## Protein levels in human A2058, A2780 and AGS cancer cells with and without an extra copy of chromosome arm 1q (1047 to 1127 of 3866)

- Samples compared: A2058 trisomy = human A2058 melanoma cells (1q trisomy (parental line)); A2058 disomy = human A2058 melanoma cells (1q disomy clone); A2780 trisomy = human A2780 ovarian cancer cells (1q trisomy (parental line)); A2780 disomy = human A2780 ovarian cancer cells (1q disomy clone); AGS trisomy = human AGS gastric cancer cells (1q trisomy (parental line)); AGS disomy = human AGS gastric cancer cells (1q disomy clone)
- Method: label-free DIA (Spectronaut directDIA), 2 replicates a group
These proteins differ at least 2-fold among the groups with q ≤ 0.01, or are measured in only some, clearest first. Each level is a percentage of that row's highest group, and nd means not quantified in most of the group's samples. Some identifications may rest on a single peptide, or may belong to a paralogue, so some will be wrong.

{"gene": "EGFR", "name": "Epidermal growth factor receptor", "A2058 trisomy": 30, "A2058 disomy": 42, "A2780 trisomy": 22, "A2780 disomy": 18, "AGS trisomy": 67, "AGS disomy": 100}
{"gene": "COIL", "name": "Coilin", "A2058 trisomy": 49, "A2058 disomy": 42, "A2780 trisomy": 100, "A2780 disomy": 87, "AGS trisomy": 33, "AGS disomy": 31}
{"gene": "GATA4", "name": "Transcription factor GATA-4", "A2058 trisomy": 27, "A2058 disomy": 9, "A2780 trisomy": "nd", "A2780 disomy": "nd", "AGS trisomy": 100, "AGS disomy": 31}
{"gene": "RPS6KA5", "name": "Ribosomal protein S6 kinase alpha-5", "A2058 trisomy": 100, "A2058 disomy": 55, "A2780 trisomy": 7, "A2780 disomy": 8, "AGS trisomy": 25, "AGS disomy": 27}
{"gene": "MCU", "name": "Calcium uniporter protein, mitochondrial", "A2058 trisomy": 31, "A2058 disomy": 43, "A2780 trisomy": 32, "A2780 disomy": 34, "AGS trisomy": 100, "AGS disomy": 99}
{"gene": "RIC1", "name": "Guanine nucleotide exchange factor subunit RIC1", "A2058 trisomy": 21, "A2058 disomy": 24, "A2780 trisomy": 93, "A2780 disomy": 100, "AGS trisomy": 50, "AGS disomy": 46}
{"gene": "TGFB1I1", "name": "Transforming growth factor beta-1-induced transcript 1 protein", "A2058 trisomy": 41, "A2058 disomy": 100, "A2780 trisomy": 36, "A2780 disomy": 40, "AGS trisomy": 16, "AGS disomy": 16}
{"gene": "PPOX", "name": "Protoporphyrinogen oxidase", "A2058 trisomy": 90, "A2058 disomy": 68, "A2780 trisomy": 100, "A2780 disomy": 87, "AGS trisomy": 72, "AGS disomy": 25}
{"gene": "RSU1", "name": "Ras suppressor protein 1", "A2058 trisomy": 32, "A2058 disomy": 29, "A2780 trisomy": 100, "A2780 disomy": 70, "AGS trisomy": 33, "AGS disomy": 37}
{"gene": "SAMD1", "name": "Sterile alpha motif domain-containing protein 1", "A2058 trisomy": 44, "A2058 disomy": 28, "A2780 trisomy": 100, "A2780 disomy": 91, "AGS trisomy": 40, "AGS disomy": 31}
{"gene": "LGALSL", "name": "Galectin-related protein", "A2058 trisomy": 36, "A2058 disomy": 26, "A2780 trisomy": 49, "A2780 disomy": 53, "AGS trisomy": 66, "AGS disomy": 100}
{"gene": "PDPR", "name": "Pyruvate dehydrogenase phosphatase regulatory subunit, mitochondrial", "A2058 trisomy": 95, "A2058 disomy": 100, "A2780 trisomy": 62, "A2780 disomy": 58, "AGS trisomy": 27, "AGS disomy": 28}
{"gene": "PALS1", "name": "Protein PALS1", "A2058 trisomy": 61, "A2058 disomy": 54, "A2780 trisomy": 75, "A2780 disomy": 100, "AGS trisomy": 26, "AGS disomy": 34}
{"gene": "SNX24", "name": "Sorting nexin-24", "A2058 trisomy": 96, "A2058 disomy": 84, "A2780 trisomy": 82, "A2780 disomy": 100, "AGS trisomy": 16, "AGS disomy": 28}
{"gene": "TGFA", "name": "Protransforming growth factor alpha", "A2058 trisomy": 100, "A2058 disomy": 96, "A2780 trisomy": "nd", "A2780 disomy": "nd", "AGS trisomy": 17, "AGS disomy": 38}
{"gene": "ALKBH6", "name": "Probable RNA/DNA demethylase ALKBH6", "A2058 trisomy": 27, "A2058 disomy": 26, "A2780 trisomy": 82, "A2780 disomy": 86, "AGS trisomy": 98, "AGS disomy": 100}
{"gene": "S100A1", "name": "Protein S100-A1", "A2058 trisomy": 100, "A2058 disomy": 72, "A2780 trisomy": 32, "A2780 disomy": 23, "AGS trisomy": 12, "AGS disomy": 28}
{"gene": "DHRS3", "name": "Short-chain dehydrogenase/reductase 3", "A2058 trisomy": 22, "A2058 disomy": 100, "A2780 trisomy": "nd", "A2780 disomy": "nd", "AGS trisomy": 13, "AGS disomy": 22}
{"gene": "GLRX", "name": "Glutaredoxin-1", "A2058 trisomy": 45, "A2058 disomy": 100, "A2780 trisomy": 19, "A2780 disomy": 34, "AGS trisomy": 40, "AGS disomy": 55}
{"gene": "MLLT3", "name": "Protein AF-9", "A2058 trisomy": 28, "A2058 disomy": 10, "A2780 trisomy": "nd", "A2780 disomy": "nd", "AGS trisomy": 100, "AGS disomy": 58}
{"gene": "COL4A1", "name": "Collagen alpha-1(IV) chain", "A2058 trisomy": 59, "A2058 disomy": 100, "A2780 trisomy": 5, "A2780 disomy": "nd", "AGS trisomy": 22, "AGS disomy": 21}
{"gene": "KYAT3", "name": "Kynurenine--oxoglutarate transaminase 3", "A2058 trisomy": 49, "A2058 disomy": 28, "A2780 trisomy": 86, "A2780 disomy": 100, "AGS trisomy": 40, "AGS disomy": 39}
{"gene": "CYTH2", "name": "Cytohesin-2", "A2058 trisomy": 57, "A2058 disomy": 38, "A2780 trisomy": 21, "A2780 disomy": 23, "AGS trisomy": 100, "AGS disomy": 96}
{"gene": "APOBEC3B", "name": "DNA dC->dU-editing enzyme APOBEC-3B", "A2058 trisomy": 33, "A2058 disomy": 52, "A2780 trisomy": 25, "A2780 disomy": 28, "AGS trisomy": 78, "AGS disomy": 100}
{"gene": "SOX13", "name": "Transcription factor SOX-13", "A2058 trisomy": 100, "A2058 disomy": 71, "A2780 trisomy": "nd", "A2780 disomy": 7, "AGS trisomy": 58, "AGS disomy": 67}
{"gene": "ALAD", "name": "Delta-aminolevulinic acid dehydratase", "A2058 trisomy": 100, "A2058 disomy": 76, "A2780 trisomy": 39, "A2780 disomy": 29, "AGS trisomy": 68, "AGS disomy": 51}
{"gene": "LRCH2", "name": "Leucine-rich repeat and calponin homology domain-containing protein 2", "A2058 trisomy": 100, "A2058 disomy": 90, "A2780 trisomy": 8, "A2780 disomy": 89, "AGS trisomy": "nd", "AGS disomy": "nd"}
{"gene": "CIP2A", "name": "Protein CIP2A", "A2058 trisomy": 32, "A2058 disomy": 38, "A2780 trisomy": 63, "A2780 disomy": 100, "AGS trisomy": 28, "AGS disomy": 29}
{"gene": "PLEK2", "name": "Pleckstrin-2", "A2058 trisomy": 17, "A2058 disomy": 24, "A2780 trisomy": "nd", "A2780 disomy": 17, "AGS trisomy": 77, "AGS disomy": 100}
{"gene": "MBIP", "name": "MAP3K12-binding inhibitory protein 1", "A2058 trisomy": 26, "A2058 disomy": 20, "A2780 trisomy": 32, "A2780 disomy": 25, "AGS trisomy": 100, "AGS disomy": 45}
{"gene": "PLCD3", "name": "1-phosphatidylinositol 4,5-bisphosphate phosphodiesterase delta-3", "A2058 trisomy": 19, "A2058 disomy": 26, "A2780 trisomy": 17, "A2780 disomy": 15, "AGS trisomy": 67, "AGS disomy": 100}
{"gene": "PTTG1IP", "name": "Pituitary tumor-transforming gene 1 protein-interacting protein", "A2058 trisomy": 66, "A2058 disomy": 100, "A2780 trisomy": 15, "A2780 disomy": 15, "AGS trisomy": 34, "AGS disomy": 54}
{"gene": "ZNF217", "name": "Zinc finger protein 217", "A2058 trisomy": 25, "A2058 disomy": 30, "A2780 trisomy": 100, "A2780 disomy": 72, "AGS trisomy": 35, "AGS disomy": 29}
{"gene": "GNAI2", "name": "Guanine nucleotide-binding protein G(i) subunit alpha-2", "A2058 trisomy": 73, "A2058 disomy": 100, "A2780 trisomy": 26, "A2780 disomy": 34, "AGS trisomy": 43, "AGS disomy": 49}
{"gene": "ARID3B", "name": "AT-rich interactive domain-containing protein 3B", "A2058 trisomy": 8, "A2058 disomy": 11, "A2780 trisomy": 100, "A2780 disomy": 99, "AGS trisomy": 11, "AGS disomy": 15}
{"gene": "PCYT2", "name": "Ethanolamine-phosphate cytidylyltransferase", "A2058 trisomy": 53, "A2058 disomy": 28, "A2780 trisomy": 74, "A2780 disomy": 75, "AGS trisomy": 100, "AGS disomy": 99}
{"gene": "IREB2", "name": "Iron-responsive element-binding protein 2", "A2058 trisomy": 46, "A2058 disomy": 65, "A2780 trisomy": 26, "A2780 disomy": 31, "AGS trisomy": 73, "AGS disomy": 100}
{"gene": "TTC12", "name": "Tetratricopeptide repeat protein 12", "A2058 trisomy": 15, "A2058 disomy": 17, "A2780 trisomy": 92, "A2780 disomy": 100, "AGS trisomy": 56, "AGS disomy": 29}
{"gene": "ACAA1", "name": "3-ketoacyl-CoA thiolase, peroxisomal", "A2058 trisomy": 71, "A2058 disomy": 57, "A2780 trisomy": 30, "A2780 disomy": 38, "AGS trisomy": 100, "AGS disomy": 95}
{"gene": "SHKBP1", "name": "SH3KBP1-binding protein 1", "A2058 trisomy": 27, "A2058 disomy": 29, "A2780 trisomy": 34, "A2780 disomy": 36, "AGS trisomy": 86, "AGS disomy": 100}
{"gene": "PRKACB", "name": "cAMP-dependent protein kinase catalytic subunit beta", "A2058 trisomy": 100, "A2058 disomy": 96, "A2780 trisomy": 44, "A2780 disomy": 56, "AGS trisomy": 29, "AGS disomy": 18}
{"gene": "COMT", "name": "Catechol O-methyltransferase", "A2058 trisomy": 33, "A2058 disomy": 59, "A2780 trisomy": 23, "A2780 disomy": 26, "AGS trisomy": 80, "AGS disomy": 100}
{"gene": "PIEZO1", "name": "Piezo-type mechanosensitive ion channel component 1", "A2058 trisomy": 46, "A2058 disomy": 53, "A2780 trisomy": 23, "A2780 disomy": 24, "AGS trisomy": 70, "AGS disomy": 100}
{"gene": "DOCK4", "name": "Dedicator of cytokinesis protein 4", "A2058 trisomy": 64, "A2058 disomy": 100, "A2780 trisomy": 12, "A2780 disomy": 18, "AGS trisomy": 14, "AGS disomy": 17}
{"gene": "FN3K", "name": "Fructosamine-3-kinase", "A2058 trisomy": 43, "A2058 disomy": 16, "A2780 trisomy": 76, "A2780 disomy": 100, "AGS trisomy": 24, "AGS disomy": 20}
{"gene": "SLC35A2", "name": "UDP-galactose translocator", "A2058 trisomy": 57, "A2058 disomy": 72, "A2780 trisomy": 28, "A2780 disomy": 34, "AGS trisomy": 100, "AGS disomy": 99}
{"gene": "CASP6", "name": "Caspase-6", "A2058 trisomy": 25, "A2058 disomy": 26, "A2780 trisomy": 22, "A2780 disomy": 31, "AGS trisomy": 100, "AGS disomy": 80}
{"gene": "SLC46A1", "name": "Proton-coupled folate transporter", "A2058 trisomy": 32, "A2058 disomy": 24, "A2780 trisomy": 31, "A2780 disomy": 29, "AGS trisomy": 100, "AGS disomy": 97}
{"gene": "CHMP4B", "name": "Charged multivesicular body protein 4b", "A2058 trisomy": 37, "A2058 disomy": 33, "A2780 trisomy": 27, "A2780 disomy": 33, "AGS trisomy": 91, "AGS disomy": 100}
{"gene": "MGST1", "name": "Microsomal glutathione S-transferase 1", "A2058 trisomy": 100, "A2058 disomy": 100, "A2780 trisomy": 14, "A2780 disomy": 20, "AGS trisomy": 38, "AGS disomy": 62}
{"gene": "PLAT", "name": "Tissue-type plasminogen activator", "A2058 trisomy": 100, "A2058 disomy": 48, "A2780 trisomy": 83, "A2780 disomy": "nd", "AGS trisomy": "nd", "AGS disomy": 6}
{"gene": "NEK9", "name": "Serine/threonine-protein kinase Nek9", "A2058 trisomy": 20, "A2058 disomy": 30, "A2780 trisomy": 100, "A2780 disomy": 86, "AGS trisomy": 53, "AGS disomy": 50}
{"gene": "THBS1", "name": "Thrombospondin-1", "A2058 trisomy": 59, "A2058 disomy": 100, "A2780 trisomy": 25, "A2780 disomy": 21, "AGS trisomy": 44, "AGS disomy": 56}
{"gene": "DNMBP", "name": "Dynamin-binding protein", "A2058 trisomy": 56, "A2058 disomy": 100, "A2780 trisomy": 28, "A2780 disomy": 27, "AGS trisomy": 31, "AGS disomy": 25}
{"gene": "FAM98C", "name": "Protein FAM98C", "A2058 trisomy": 27, "A2058 disomy": 33, "A2780 trisomy": 25, "A2780 disomy": 34, "AGS trisomy": 100, "AGS disomy": 84}
{"gene": "GSTCD", "name": "Glutathione S-transferase C-terminal domain-containing protein", "A2058 trisomy": 31, "A2058 disomy": 32, "A2780 trisomy": 100, "A2780 disomy": 96, "AGS trisomy": 32, "AGS disomy": 35}
{"gene": "ANLN", "name": "Anillin", "A2058 trisomy": 53, "A2058 disomy": 100, "A2780 trisomy": 36, "A2780 disomy": 30, "AGS trisomy": 63, "AGS disomy": 79}
{"gene": "MINDY1", "name": "Ubiquitin carboxyl-terminal hydrolase MINDY-1", "A2058 trisomy": 100, "A2058 disomy": 53, "A2780 trisomy": 18, "A2780 disomy": 14, "AGS trisomy": 12, "AGS disomy": 19}
{"gene": "PRKCA", "name": "Protein kinase C alpha type", "A2058 trisomy": 48, "A2058 disomy": 100, "A2780 trisomy": 14, "A2780 disomy": "nd", "AGS trisomy": 39, "AGS disomy": 35}
{"gene": "CLIP2", "name": "CAP-Gly domain-containing linker protein 2", "A2058 trisomy": 34, "A2058 disomy": 82, "A2780 trisomy": 31, "A2780 disomy": 27, "AGS trisomy": 78, "AGS disomy": 100}
{"gene": "SNX7", "name": "Sorting nexin-7", "A2058 trisomy": 35, "A2058 disomy": 25, "A2780 trisomy": 100, "A2780 disomy": 91, "AGS trisomy": 49, "AGS disomy": 44}
{"gene": "OSBPL2", "name": "Oxysterol-binding protein-related protein 2", "A2058 trisomy": 25, "A2058 disomy": 20, "A2780 trisomy": 22, "A2780 disomy": 32, "AGS trisomy": 95, "AGS disomy": 100}
{"gene": "RMND1", "name": "Required for meiotic nuclear division protein 1 homolog", "A2058 trisomy": 100, "A2058 disomy": 99, "A2780 trisomy": 69, "A2780 disomy": 64, "AGS trisomy": 25, "AGS disomy": 26}
{"gene": "PPM1H", "name": "Protein phosphatase 1H", "A2058 trisomy": 91, "A2058 disomy": 23, "A2780 trisomy": 21, "A2780 disomy": "nd", "AGS trisomy": 100, "AGS disomy": 66}
{"gene": "C8orf82", "name": "UPF0598 protein C8orf82", "A2058 trisomy": 73, "A2058 disomy": 100, "A2780 trisomy": 24, "A2780 disomy": 26, "AGS trisomy": 40, "AGS disomy": 38}
{"gene": "TMEM87A", "name": "Transmembrane protein 87A", "A2058 trisomy": 57, "A2058 disomy": 59, "A2780 trisomy": 33, "A2780 disomy": 30, "AGS trisomy": 100, "AGS disomy": 85}
{"gene": "RALGAPB", "name": "Ral GTPase-activating protein subunit beta", "A2058 trisomy": 38, "A2058 disomy": 30, "A2780 trisomy": 39, "A2780 disomy": 41, "AGS trisomy": 100, "AGS disomy": 75}
{"gene": "CAPS", "name": "Calcyphosin", "A2058 trisomy": 100, "A2058 disomy": 39, "A2780 trisomy": "nd", "A2780 disomy": 14, "AGS trisomy": 6, "AGS disomy": 14}
{"gene": "TMCC3", "name": "Transmembrane and coiled-coil domain protein 3", "A2058 trisomy": 24, "A2058 disomy": 18, "A2780 trisomy": 100, "A2780 disomy": 92, "AGS trisomy": 39, "AGS disomy": 19}
{"gene": "TIPIN", "name": "TIMELESS-interacting protein", "A2058 trisomy": 34, "A2058 disomy": 29, "A2780 trisomy": 100, "A2780 disomy": 72, "AGS trisomy": 32, "AGS disomy": 24}
{"gene": "SLC27A2", "name": "Long-chain fatty acid transport protein 2", "A2058 trisomy": 23, "A2058 disomy": 19, "A2780 trisomy": 21, "A2780 disomy": 26, "AGS trisomy": 93, "AGS disomy": 100}
{"gene": "STAP2", "name": "Signal-transducing adaptor protein 2", "A2058 trisomy": 58, "A2058 disomy": 56, "A2780 trisomy": 19, "A2780 disomy": "nd", "AGS trisomy": 86, "AGS disomy": 100}
{"gene": "HABP4", "name": "Intracellular hyaluronan-binding protein 4", "A2058 trisomy": 17, "A2058 disomy": 13, "A2780 trisomy": 52, "A2780 disomy": 100, "AGS trisomy": 61, "AGS disomy": 47}
{"gene": "CROCC", "name": "Rootletin", "A2058 trisomy": 15, "A2058 disomy": 11, "A2780 trisomy": 64, "A2780 disomy": 100, "AGS trisomy": "nd", "AGS disomy": "nd"}
{"gene": "MAP1A", "name": "Microtubule-associated protein 1A", "A2058 trisomy": 20, "A2058 disomy": 21, "A2780 trisomy": 67, "A2780 disomy": 100, "AGS trisomy": 25, "AGS disomy": 24}
{"gene": "SLAIN1", "name": "SLAIN motif-containing protein 1", "A2058 trisomy": 26, "A2058 disomy": 5, "A2780 trisomy": 100, "A2780 disomy": "nd", "AGS trisomy": 15, "AGS disomy": 14}
{"gene": "PCDHB10/PCDHB9", "name": "Protocadherin beta-10", "A2058 trisomy": 66, "A2058 disomy": 100, "A2780 trisomy": 28, "A2780 disomy": 28, "AGS trisomy": 56, "AGS disomy": 81}
{"gene": "EPHX4", "name": "Epoxide hydrolase 4", "A2058 trisomy": 28, "A2058 disomy": 100, "A2780 trisomy": 9, "A2780 disomy": 15, "AGS trisomy": "nd", "AGS disomy": "nd"}
{"gene": "GINS3", "name": "DNA replication complex GINS protein PSF3", "A2058 trisomy": 47, "A2058 disomy": 33, "A2780 trisomy": 100, "A2780 disomy": 76, "AGS trisomy": 31, "AGS disomy": 40}
{"gene": "TMSB4X", "name": "Thymosin beta-4", "A2058 trisomy": 38, "A2058 disomy": 75, "A2780 trisomy": 21, "A2780 disomy": 16, "AGS trisomy": 74, "AGS disomy": 100}
{"gene": "NDUFV3", "name": "NADH dehydrogenase [ubiquinone] flavoprotein 3, mitochondrial", "A2058 trisomy": 35, "A2058 disomy": 24, "A2780 trisomy": 91, "A2780 disomy": 100, "AGS trisomy": 52, "AGS disomy": 52}